**Whole-cell proteomes of four human cancer cell lines: COR-L24, KYSE-270, SU.86.86 and TT (1 to 149 of 6585)**

Four human cancer cell lines were chosen by a greedy algorithm that searched transcriptome data from 932 lines for a small set that together expresses most proteins linked to safety-relevant phenotypes. The aim was a panel for spotting unintended protein loss caused by PROTAC degraders or RNA interference. The lines are COR-L24 (small cell lung carcinoma), KYSE-270 (esophageal squamous cell carcinoma), SU.86.86 (pancreatic carcinoma) and TT (medullary thyroid carcinoma). Each was lysed whole and measured by label-free mass spectrometry.

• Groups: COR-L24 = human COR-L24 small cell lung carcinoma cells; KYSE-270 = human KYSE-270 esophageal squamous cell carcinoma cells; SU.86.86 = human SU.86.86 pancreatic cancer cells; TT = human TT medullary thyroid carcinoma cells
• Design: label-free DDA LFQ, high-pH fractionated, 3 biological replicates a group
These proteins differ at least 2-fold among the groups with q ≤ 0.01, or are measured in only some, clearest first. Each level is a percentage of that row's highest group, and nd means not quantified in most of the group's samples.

{"Gene name": "H1-5", "Protein name": "Histone H1.5", "COR-L24": "<1", "KYSE-270": "<1", "SU.86.86": 100, "TT": 93}
{"Gene name": "FKBP10", "Protein name": "Peptidyl-prolyl cis-trans isomerase FKBP10", "COR-L24": "<1", "KYSE-270": 41, "SU.86.86": 39, "TT": 100}
{"Gene name": "AHNAK", "Protein name": "Neuroblast differentiation-associated protein AHNAK", "COR-L24": "<1", "KYSE-270": 70, "SU.86.86": 100, "TT": "<1"}
{"Gene name": "PRXL2A", "Protein name": "Peroxiredoxin-like 2A", "COR-L24": 100, "KYSE-270": 8, "SU.86.86": 2, "TT": "<1"}
{"Gene name": "CPE", "Protein name": "Carboxypeptidase E", "COR-L24": 3, "KYSE-270": "<1", "SU.86.86": "nd", "TT": 100}
{"Gene name": "AK4", "Protein name": "Adenylate kinase 4, mitochondrial", "COR-L24": 13, "KYSE-270": 100, "SU.86.86": 29, "TT": "<1"}
{"Gene name": "CRMP1", "Protein name": "Dihydropyrimidinase-related protein 1", "COR-L24": 100, "KYSE-270": 12, "SU.86.86": "<1", "TT": 81}
{"Gene name": "MANBA", "Protein name": "Beta-mannosidase", "COR-L24": "<1", "KYSE-270": 1, "SU.86.86": 31, "TT": 100}
{"Gene name": "LMNA", "Protein name": "Prelamin-A/C", "COR-L24": "<1", "KYSE-270": 88, "SU.86.86": 100, "TT": 20}
{"Gene name": "THBS1", "Protein name": "Thrombospondin-1", "COR-L24": 2, "KYSE-270": 100, "SU.86.86": 48, "TT": "<1"}
{"Gene name": "PKP2", "Protein name": "Plakophilin-2", "COR-L24": 48, "KYSE-270": 57, "SU.86.86": 100, "TT": "<1"}
{"Gene name": "MICAL2", "Protein name": "[F-actin]-monooxygenase MICAL2", "COR-L24": "<1", "KYSE-270": "<1", "SU.86.86": 100, "TT": "nd"}
{"Gene name": "EVPL", "Protein name": "Envoplakin", "COR-L24": "<1", "KYSE-270": 10, "SU.86.86": 100, "TT": 25}
{"Gene name": "KHDRBS3", "Protein name": "KH domain-containing, RNA-binding, signal transduction-associated protein 3", "COR-L24": 42, "KYSE-270": 23, "SU.86.86": "<1", "TT": 100}
{"Gene name": "PHGDH", "Protein name": "D-3-phosphoglycerate dehydrogenase", "COR-L24": 100, "KYSE-270": 17, "SU.86.86": 8, "TT": "<1"}
{"Gene name": "UPP1", "Protein name": "Uridine phosphorylase 1", "COR-L24": "nd", "KYSE-270": 14, "SU.86.86": 100, "TT": "<1"}
{"Gene name": "PLEC", "Protein name": "Plectin", "COR-L24": "<1", "KYSE-270": 41, "SU.86.86": 100, "TT": 11}
{"Gene name": "ANXA1", "Protein name": "Annexin A1", "COR-L24": "<1", "KYSE-270": 100, "SU.86.86": 94, "TT": "nd"}
{"Gene name": "CACNA2D2", "Protein name": "Voltage-dependent calcium channel subunit alpha-2/delta-2", "COR-L24": 35, "KYSE-270": "<1", "SU.86.86": "<1", "TT": 100}
{"Gene name": "DDX60", "Protein name": "Probable ATP-dependent RNA helicase DDX60", "COR-L24": "<1", "KYSE-270": "<1", "SU.86.86": 100, "TT": "<1"}
{"Gene name": "EPB41L3", "Protein name": "Band 4.1-like protein 3", "COR-L24": "nd", "KYSE-270": 100, "SU.86.86": "<1", "TT": 96}
{"Gene name": "STARD10", "Protein name": "START domain-containing protein 10", "COR-L24": 28, "KYSE-270": "<1", "SU.86.86": 4, "TT": 100}
{"Gene name": "ITPRID2", "Protein name": "Protein ITPRID2", "COR-L24": "<1", "KYSE-270": 14, "SU.86.86": 100, "TT": 6}
{"Gene name": "LOXL2", "Protein name": "Lysyl oxidase homolog 2", "COR-L24": "<1", "KYSE-270": 21, "SU.86.86": 12, "TT": 100}
{"Gene name": "TES", "Protein name": "Testin", "COR-L24": 100, "KYSE-270": 29, "SU.86.86": 32, "TT": "<1"}
{"Gene name": "PNMA5", "Protein name": "Paraneoplastic antigen-like protein 5", "COR-L24": "<1", "KYSE-270": "nd", "SU.86.86": "nd", "TT": 100}
{"Gene name": "MMP14", "Protein name": "Matrix metalloproteinase-14", "COR-L24": 62, "KYSE-270": 80, "SU.86.86": 100, "TT": "<1"}
{"Gene name": "PTPRK", "Protein name": "Receptor-type tyrosine-protein phosphatase kappa", "COR-L24": 16, "KYSE-270": 31, "SU.86.86": 100, "TT": "<1"}
{"Gene name": "IGF2BP1", "Protein name": "Insulin-like growth factor 2 mRNA-binding protein 1", "COR-L24": "nd", "KYSE-270": 100, "SU.86.86": "<1", "TT": "nd"}
{"Gene name": "CRABP1", "Protein name": "Cellular retinoic acid-binding protein 1", "COR-L24": 100, "KYSE-270": 3, "SU.86.86": "<1", "TT": "<1"}
{"Gene name": "RDH10", "Protein name": "Retinol dehydrogenase 10", "COR-L24": "<1", "KYSE-270": 27, "SU.86.86": 100, "TT": 18}
{"Gene name": "DHRS2", "Protein name": "Dehydrogenase/reductase SDR family member 2, mitochondrial", "COR-L24": 1, "KYSE-270": 100, "SU.86.86": "<1", "TT": "<1"}
{"Gene name": "ENO3", "Protein name": "Beta-enolase", "COR-L24": 22, "KYSE-270": "<1", "SU.86.86": "<1", "TT": 100}
{"Gene name": "SEPTIN6", "Protein name": "Septin-6", "COR-L24": 100, "KYSE-270": 79, "SU.86.86": "<1", "TT": 9}
{"Gene name": "BCAM", "Protein name": "Basal cell adhesion molecule", "COR-L24": 2, "KYSE-270": 25, "SU.86.86": 1, "TT": 100}
{"Gene name": "PROM1", "Protein name": "Prominin-1", "COR-L24": "nd", "KYSE-270": 100, "SU.86.86": 55, "TT": "<1"}
{"Gene name": "HPGD", "Protein name": "15-hydroxyprostaglandin dehydrogenase [NAD(+)]", "COR-L24": "nd", "KYSE-270": "nd", "SU.86.86": "<1", "TT": 100}
{"Gene name": "NBR1", "Protein name": "Next to BRCA1 gene 1 protein", "COR-L24": 100, "KYSE-270": "<1", "SU.86.86": 1, "TT": "<1"}
{"Gene name": "ELAPOR1", "Protein name": "Endosome/lysosome-associated apoptosis and autophagy regulator 1", "COR-L24": "<1", "KYSE-270": "<1", "SU.86.86": "nd", "TT": 100}
{"Gene name": "CKB", "Protein name": "Creatine kinase B-type", "COR-L24": 100, "KYSE-270": 25, "SU.86.86": "<1", "TT": 47}
{"Gene name": "MAP1B", "Protein name": "Microtubule-associated protein 1B", "COR-L24": 45, "KYSE-270": 1, "SU.86.86": 8, "TT": 100}
{"Gene name": "ACE", "Protein name": "Angiotensin-converting enzyme", "COR-L24": 100, "KYSE-270": 63, "SU.86.86": "<1", "TT": 81}
{"Gene name": "ABHD14B", "Protein name": "Putative protein-lysine deacylase ABHD14B", "COR-L24": 74, "KYSE-270": 41, "SU.86.86": "<1", "TT": 100}
{"Gene name": "LAS1L", "Protein name": "Ribosomal biogenesis protein LAS1L", "COR-L24": 9, "KYSE-270": 100, "SU.86.86": 36, "TT": "<1"}
{"Gene name": "HLA-B", "Protein name": "HLA class I histocompatibility antigen, B alpha chain", "COR-L24": 10, "KYSE-270": 15, "SU.86.86": 100, "TT": "<1"}
{"Gene name": "RET", "Protein name": "Proto-oncogene tyrosine-protein kinase receptor Ret", "COR-L24": "nd", "KYSE-270": "<1", "SU.86.86": "nd", "TT": 100}
{"Gene name": "CYBA", "Protein name": "Cytochrome b-245 light chain", "COR-L24": "<1", "KYSE-270": 13, "SU.86.86": 100, "TT": 4}
{"Gene name": "S100A4", "Protein name": "Protein S100-A4", "COR-L24": "nd", "KYSE-270": "<1", "SU.86.86": "nd", "TT": 100}
{"Gene name": "RNASET2", "Protein name": "Ribonuclease T2", "COR-L24": "<1", "KYSE-270": "nd", "SU.86.86": 100, "TT": 14}
{"Gene name": "HECTD4", "Protein name": "Probable E3 ubiquitin-protein ligase HECTD4", "COR-L24": 100, "KYSE-270": 2, "SU.86.86": "<1", "TT": 47}
{"Gene name": "EPHX2", "Protein name": "Bifunctional epoxide hydrolase 2", "COR-L24": 100, "KYSE-270": 54, "SU.86.86": "<1", "TT": 43}
{"Gene name": "TPMT", "Protein name": "Thiopurine S-methyltransferase", "COR-L24": 47, "KYSE-270": 15, "SU.86.86": "<1", "TT": 100}
{"Gene name": "SHMT1", "Protein name": "Serine hydroxymethyltransferase, cytosolic", "COR-L24": 100, "KYSE-270": 19, "SU.86.86": 15, "TT": "<1"}
{"Gene name": "ACSL5", "Protein name": "Long-chain-fatty-acid--CoA ligase 5", "COR-L24": "<1", "KYSE-270": "nd", "SU.86.86": 100, "TT": "<1"}
{"Gene name": "SH3PXD2A", "Protein name": "SH3 and PX domain-containing protein 2A", "COR-L24": 100, "KYSE-270": 2, "SU.86.86": "<1", "TT": "<1"}
{"Gene name": "ITGA6", "Protein name": "Integrin alpha-6", "COR-L24": 6, "KYSE-270": 75, "SU.86.86": 100, "TT": "<1"}
{"Gene name": "KIF1A", "Protein name": "Kinesin-like protein KIF1A", "COR-L24": 100, "KYSE-270": 32, "SU.86.86": 2, "TT": 86}
{"Gene name": "ELAVL2", "Protein name": "ELAV-like protein 2", "COR-L24": 100, "KYSE-270": "<1", "SU.86.86": "nd", "TT": 76}
{"Gene name": "WASF1", "Protein name": "Actin-binding protein WASF1", "COR-L24": 100, "KYSE-270": "<1", "SU.86.86": "<1", "TT": 100}
{"Gene name": "HK2", "Protein name": "Hexokinase-2", "COR-L24": 32, "KYSE-270": 100, "SU.86.86": 96, "TT": 1}
{"Gene name": "TST", "Protein name": "Thiosulfate sulfurtransferase", "COR-L24": 19, "KYSE-270": 100, "SU.86.86": 92, "TT": "<1"}
{"Gene name": "TCEA3", "Protein name": "Transcription elongation factor A protein 3", "COR-L24": 60, "KYSE-270": 100, "SU.86.86": 8, "TT": "<1"}
{"Gene name": "UCHL1", "Protein name": "Ubiquitin carboxyl-terminal hydrolase isozyme L1", "COR-L24": 48, "KYSE-270": 18, "SU.86.86": 1, "TT": 100}
{"Gene name": "DNM1", "Protein name": "Dynamin-1", "COR-L24": 76, "KYSE-270": 37, "SU.86.86": "<1", "TT": 100}
{"Gene name": "PLS3", "Protein name": "Plastin-3", "COR-L24": 41, "KYSE-270": 100, "SU.86.86": 35, "TT": 1}
{"Gene name": "KRT19", "Protein name": "Keratin, type I cytoskeletal 19", "COR-L24": 1, "KYSE-270": 70, "SU.86.86": 100, "TT": 18}
{"Gene name": "LDLR", "Protein name": "Low-density lipoprotein receptor", "COR-L24": 30, "KYSE-270": 31, "SU.86.86": 100, "TT": 1}
{"Gene name": "EPHA2", "Protein name": "Ephrin type-A receptor 2", "COR-L24": "<1", "KYSE-270": 18, "SU.86.86": 100, "TT": "<1"}
{"Gene name": "DECR2", "Protein name": "Peroxisomal 2,4-dienoyl-CoA reductase [(3E)-enoyl-CoA-producing]", "COR-L24": "<1", "KYSE-270": 10, "SU.86.86": 37, "TT": 100}
{"Gene name": "IGSF21", "Protein name": "Immunoglobulin superfamily member 21", "COR-L24": "<1", "KYSE-270": "nd", "SU.86.86": "nd", "TT": 100}
{"Gene name": "NEO1", "Protein name": "Neogenin", "COR-L24": 100, "KYSE-270": 1, "SU.86.86": "<1", "TT": 1}
{"Gene name": "PLD3", "Protein name": "5'-3' exonuclease PLD3", "COR-L24": 23, "KYSE-270": "<1", "SU.86.86": 14, "TT": 100}
{"Gene name": "SERPINI1", "Protein name": "Neuroserpin", "COR-L24": 2, "KYSE-270": 3, "SU.86.86": "<1", "TT": 100}
{"Gene name": "AGR2", "Protein name": "Anterior gradient protein 2 homolog", "COR-L24": "nd", "KYSE-270": "<1", "SU.86.86": 100, "TT": 4}
{"Gene name": "P3H2", "Protein name": "Prolyl 3-hydroxylase 2", "COR-L24": "<1", "KYSE-270": 100, "SU.86.86": "<1", "TT": "nd"}
{"Gene name": "LTBP3", "Protein name": "Latent-transforming growth factor beta-binding protein 3", "COR-L24": "<1", "KYSE-270": "<1", "SU.86.86": 37, "TT": 100}
{"Gene name": "SMAD4", "Protein name": "Mothers against decapentaplegic homolog 4", "COR-L24": 100, "KYSE-270": 3, "SU.86.86": "<1", "TT": 43}
{"Gene name": "CD44", "Protein name": "CD44 antigen", "COR-L24": "nd", "KYSE-270": 85, "SU.86.86": 100, "TT": "<1"}
{"Gene name": "HDHD2", "Protein name": "Haloacid dehalogenase-like hydrolase domain-containing protein 2", "COR-L24": 100, "KYSE-270": 3, "SU.86.86": "<1", "TT": 34}
{"Gene name": "PGM2L1", "Protein name": "Glucose 1,6-bisphosphate synthase", "COR-L24": 100, "KYSE-270": "<1", "SU.86.86": 3, "TT": 8}
{"Gene name": "GAP43", "Protein name": "Neuromodulin", "COR-L24": "<1", "KYSE-270": 1, "SU.86.86": "nd", "TT": 100}
{"Gene name": "LCP1", "Protein name": "Plastin-2", "COR-L24": 2, "KYSE-270": 41, "SU.86.86": 100, "TT": 4}
{"Gene name": "CCP110", "Protein name": "Centriolar coiled-coil protein of 110 kDa", "COR-L24": 100, "KYSE-270": 2, "SU.86.86": "<1", "TT": 3}
{"Gene name": "PAM", "Protein name": "Peptidyl-glycine alpha-amidating monooxygenase", "COR-L24": 4, "KYSE-270": 2, "SU.86.86": "<1", "TT": 100}
{"Gene name": "HKDC1", "Protein name": "Hexokinase HKDC1", "COR-L24": "<1", "KYSE-270": "nd", "SU.86.86": 100, "TT": 14}
{"Gene name": "VIM", "Protein name": "Vimentin", "COR-L24": 23, "KYSE-270": 6, "SU.86.86": 100, "TT": 2}
{"Gene name": "OSBPL5", "Protein name": "Oxysterol-binding protein-related protein 5", "COR-L24": "<1", "KYSE-270": 40, "SU.86.86": 100, "TT": "<1"}
{"Gene name": "PKP1", "Protein name": "Plakophilin-1", "COR-L24": "<1", "KYSE-270": 100, "SU.86.86": "<1", "TT": 2}
{"Gene name": "L1CAM", "Protein name": "Neural cell adhesion molecule L1", "COR-L24": 100, "KYSE-270": 66, "SU.86.86": "<1", "TT": 7}
{"Gene name": "FAT2", "Protein name": "Protocadherin Fat 2", "COR-L24": "<1", "KYSE-270": 100, "SU.86.86": "<1", "TT": 2}
{"Gene name": "MPP1", "Protein name": "55 kDa erythrocyte membrane protein", "COR-L24": 9, "KYSE-270": 59, "SU.86.86": "<1", "TT": 100}
{"Gene name": "SQOR", "Protein name": "Sulfide:quinone oxidoreductase, mitochondrial", "COR-L24": "nd", "KYSE-270": 2, "SU.86.86": 100, "TT": "<1"}
{"Gene name": "CCN1", "Protein name": "CCN family member 1", "COR-L24": "<1", "KYSE-270": 100, "SU.86.86": 59, "TT": "nd"}
{"Gene name": "SKIC3", "Protein name": "Superkiller complex protein 3", "COR-L24": 91, "KYSE-270": 32, "SU.86.86": "<1", "TT": 100}
{"Gene name": "RAC2", "Protein name": "Ras-related C3 botulinum toxin substrate 2", "COR-L24": "nd", "KYSE-270": 2, "SU.86.86": 100, "TT": "<1"}
{"Gene name": "DMXL2", "Protein name": "DmX-like protein 2", "COR-L24": 59, "KYSE-270": "<1", "SU.86.86": "<1", "TT": 100}
{"Gene name": "VIL1", "Protein name": "Villin-1", "COR-L24": "<1", "KYSE-270": "nd", "SU.86.86": "nd", "TT": 100}
{"Gene name": "SEL1L3", "Protein name": "Protein sel-1 homolog 3", "COR-L24": "<1", "KYSE-270": "<1", "SU.86.86": 100, "TT": 41}
{"Gene name": "NCAM1", "Protein name": "Neural cell adhesion molecule 1", "COR-L24": 100, "KYSE-270": 3, "SU.86.86": "<1", "TT": 44}
{"Gene name": "MYADM", "Protein name": "Myeloid-associated differentiation marker", "COR-L24": 7, "KYSE-270": 44, "SU.86.86": 100, "TT": "<1"}
{"Gene name": "RGS10", "Protein name": "Regulator of G-protein signaling 10", "COR-L24": 100, "KYSE-270": 32, "SU.86.86": 5, "TT": "<1"}
{"Gene name": "BAG1", "Protein name": "BAG family molecular chaperone regulator 1", "COR-L24": 97, "KYSE-270": "<1", "SU.86.86": "<1", "TT": 100}
{"Gene name": "TMEM59", "Protein name": "Transmembrane protein 59", "COR-L24": 100, "KYSE-270": "<1", "SU.86.86": 1, "TT": 5}
{"Gene name": "FLRT3", "Protein name": "Leucine-rich repeat transmembrane protein FLRT3", "COR-L24": "<1", "KYSE-270": 100, "SU.86.86": 7, "TT": "nd"}
{"Gene name": "KCTD12", "Protein name": "BTB/POZ domain-containing protein KCTD12", "COR-L24": 100, "KYSE-270": 30, "SU.86.86": 27, "TT": 1}
{"Gene name": "TAP2", "Protein name": "Antigen peptide transporter 2", "COR-L24": "<1", "KYSE-270": 33, "SU.86.86": 100, "TT": 12}
{"Gene name": "DHRS3", "Protein name": "Short-chain dehydrogenase/reductase 3", "COR-L24": "<1", "KYSE-270": 32, "SU.86.86": 100, "TT": "nd"}
{"Gene name": "LGALS3", "Protein name": "Galectin-3", "COR-L24": "<1", "KYSE-270": 100, "SU.86.86": 94, "TT": "nd"}
{"Gene name": "DPYSL2", "Protein name": "Dihydropyrimidinase-related protein 2", "COR-L24": 100, "KYSE-270": 8, "SU.86.86": 2, "TT": 22}
{"Gene name": "LAMA5", "Protein name": "Laminin subunit alpha-5", "COR-L24": 21, "KYSE-270": 75, "SU.86.86": 100, "TT": "<1"}
{"Gene name": "CPS1", "Protein name": "Carbamoyl-phosphate synthase [ammonia], mitochondrial", "COR-L24": "<1", "KYSE-270": 100, "SU.86.86": "nd", "TT": "<1"}
{"Gene name": "SMAP2", "Protein name": "Stromal membrane-associated protein 2", "COR-L24": 100, "KYSE-270": "<1", "SU.86.86": "<1", "TT": 14}
{"Gene name": "ABCC4", "Protein name": "ATP-binding cassette sub-family C member 4", "COR-L24": 100, "KYSE-270": 31, "SU.86.86": 50, "TT": "<1"}
{"Gene name": "ASPH", "Protein name": "Aspartyl/asparaginyl beta-hydroxylase", "COR-L24": 2, "KYSE-270": 8, "SU.86.86": 100, "TT": 9}
{"Gene name": "GALNT10", "Protein name": "Polypeptide N-acetylgalactosaminyltransferase 10", "COR-L24": "nd", "KYSE-270": "<1", "SU.86.86": 63, "TT": 100}
{"Gene name": "EPHA7", "Protein name": "Ephrin type-A receptor 7", "COR-L24": 100, "KYSE-270": "<1", "SU.86.86": "nd", "TT": 23}
{"Gene name": "MAP2", "Protein name": "Microtubule-associated protein 2", "COR-L24": 73, "KYSE-270": "nd", "SU.86.86": "<1", "TT": 100}
{"Gene name": "SGPP1", "Protein name": "Sphingosine-1-phosphate phosphatase 1", "COR-L24": "<1", "KYSE-270": 100, "SU.86.86": 83, "TT": 18}
{"Gene name": "MINDY1", "Protein name": "Ubiquitin carboxyl-terminal hydrolase MINDY-1", "COR-L24": 48, "KYSE-270": "<1", "SU.86.86": "<1", "TT": 100}
{"Gene name": "MGMT", "Protein name": "Methylated-DNA--protein-cysteine methyltransferase", "COR-L24": 100, "KYSE-270": 82, "SU.86.86": "<1", "TT": "nd"}
{"Gene name": "GOLM1", "Protein name": "Golgi membrane protein 1", "COR-L24": 2, "KYSE-270": 39, "SU.86.86": 42, "TT": 100}
{"Gene name": "ANXA2/ANXA2P2", "Protein name": "Annexin A2", "COR-L24": "<1", "KYSE-270": 74, "SU.86.86": 100, "TT": "<1"}
{"Gene name": "HSPA2", "Protein name": "Heat shock-related 70 kDa protein 2", "COR-L24": 100, "KYSE-270": 83, "SU.86.86": 2, "TT": 13}
{"Gene name": "ARHGAP35", "Protein name": "Rho GTPase-activating protein 35", "COR-L24": 100, "KYSE-270": 1, "SU.86.86": "<1", "TT": 58}
{"Gene name": "SKIC2", "Protein name": "Superkiller complex protein 2", "COR-L24": 70, "KYSE-270": 25, "SU.86.86": "<1", "TT": 100}
{"Gene name": "JUNB", "Protein name": "Transcription factor JunB", "COR-L24": "<1", "KYSE-270": 100, "SU.86.86": 16, "TT": "<1"}
{"Gene name": "FDFT1", "Protein name": "Squalene synthase", "COR-L24": 100, "KYSE-270": 33, "SU.86.86": 99, "TT": "<1"}
{"Gene name": "UBASH3B", "Protein name": "Ubiquitin-associated and SH3 domain-containing protein B", "COR-L24": 100, "KYSE-270": "<1", "SU.86.86": "<1", "TT": "<1"}
{"Gene name": "ATP1A3", "Protein name": "Sodium/potassium-transporting ATPase subunit alpha-3", "COR-L24": 14, "KYSE-270": 34, "SU.86.86": "<1", "TT": 100}
{"Gene name": "IGF1R", "Protein name": "Insulin-like growth factor 1 receptor", "COR-L24": 80, "KYSE-270": 100, "SU.86.86": 30, "TT": "<1"}
{"Gene name": "CALCOCO2", "Protein name": "Calcium-binding and coiled-coil domain-containing protein 2", "COR-L24": 100, "KYSE-270": 1, "SU.86.86": 1, "TT": 3}
{"Gene name": "TAX1BP1", "Protein name": "Tax1-binding protein 1", "COR-L24": 100, "KYSE-270": 1, "SU.86.86": 8, "TT": 2}
{"Gene name": "CDCA2", "Protein name": "Cell division cycle-associated protein 2", "COR-L24": 80, "KYSE-270": 100, "SU.86.86": 62, "TT": "<1"}
{"Gene name": "PTGS2", "Protein name": "Prostaglandin G/H synthase 2", "COR-L24": "nd", "KYSE-270": 18, "SU.86.86": 100, "TT": "<1"}
{"Gene name": "ADD2", "Protein name": "Beta-adducin", "COR-L24": 92, "KYSE-270": 100, "SU.86.86": 2, "TT": "<1"}
{"Gene name": "SERPINB1", "Protein name": "Leukocyte elastase inhibitor", "COR-L24": "nd", "KYSE-270": "<1", "SU.86.86": 14, "TT": 100}
{"Gene name": "EPS8", "Protein name": "Epidermal growth factor receptor kinase substrate 8", "COR-L24": 11, "KYSE-270": 26, "SU.86.86": 100, "TT": 2}
{"Gene name": "ADGRE5", "Protein name": "Adhesion G protein-coupled receptor E5", "COR-L24": "nd", "KYSE-270": 97, "SU.86.86": 100, "TT": 1}
{"Gene name": "CA2", "Protein name": "Carbonic anhydrase 2", "COR-L24": "<1", "KYSE-270": 100, "SU.86.86": 9, "TT": "nd"}
{"Gene name": "AMPH", "Protein name": "Amphiphysin", "COR-L24": 100, "KYSE-270": "nd", "SU.86.86": 1, "TT": 55}
{"Gene name": "HSPG2", "Protein name": "Basement membrane-specific heparan sulfate proteoglycan core protein", "COR-L24": 8, "KYSE-270": 69, "SU.86.86": 100, "TT": "<1"}
{"Gene name": "SLFN5", "Protein name": "Schlafen family member 5", "COR-L24": 1, "KYSE-270": 17, "SU.86.86": 100, "TT": "nd"}
{"Gene name": "PON3", "Protein name": "Serum paraoxonase/lactonase 3", "COR-L24": "<1", "KYSE-270": 17, "SU.86.86": 26, "TT": 100}
{"Gene name": "S100A6", "Protein name": "Protein S100-A6", "COR-L24": 1, "KYSE-270": 22, "SU.86.86": 55, "TT": 100}
{"Gene name": "B2M", "Protein name": "Beta-2-microglobulin", "COR-L24": 2, "KYSE-270": 41, "SU.86.86": 100, "TT": 23}
{"Gene name": "INPP5B", "Protein name": "Type II inositol 1,4,5-trisphosphate 5-phosphatase", "COR-L24": 100, "KYSE-270": "<1", "SU.86.86": "nd", "TT": 2}
{"Gene name": "NME3", "Protein name": "Nucleoside diphosphate kinase 3", "COR-L24": 2, "KYSE-270": 10, "SU.86.86": 37, "TT": 100}
{"Gene name": "SNTB1", "Protein name": "Beta-1-syntrophin", "COR-L24": 1, "KYSE-270": 28, "SU.86.86": 62, "TT": 100}
{"Gene name": "ENO2", "Protein name": "Gamma-enolase", "COR-L24": 100, "KYSE-270": 3, "SU.86.86": 1, "TT": 51}

The neuroendocrine lines stand apart: carboxypeptidase E, a prohormone-processing enzyme, is highest in TT, and CRMP1 is high in both COR-L24 and TT. Both lines have little or no AHNAK, while AHNAK, lamin A/C and annexin A1 are high in KYSE-270 and SU.86.86. Each line was grown in its own medium (KYSE-270 with only 2% serum), so the differences reflect culture conditions as well as cell identity. The three replicates of each line are consecutive passages of that single line, so they capture passage-to-passage variation only.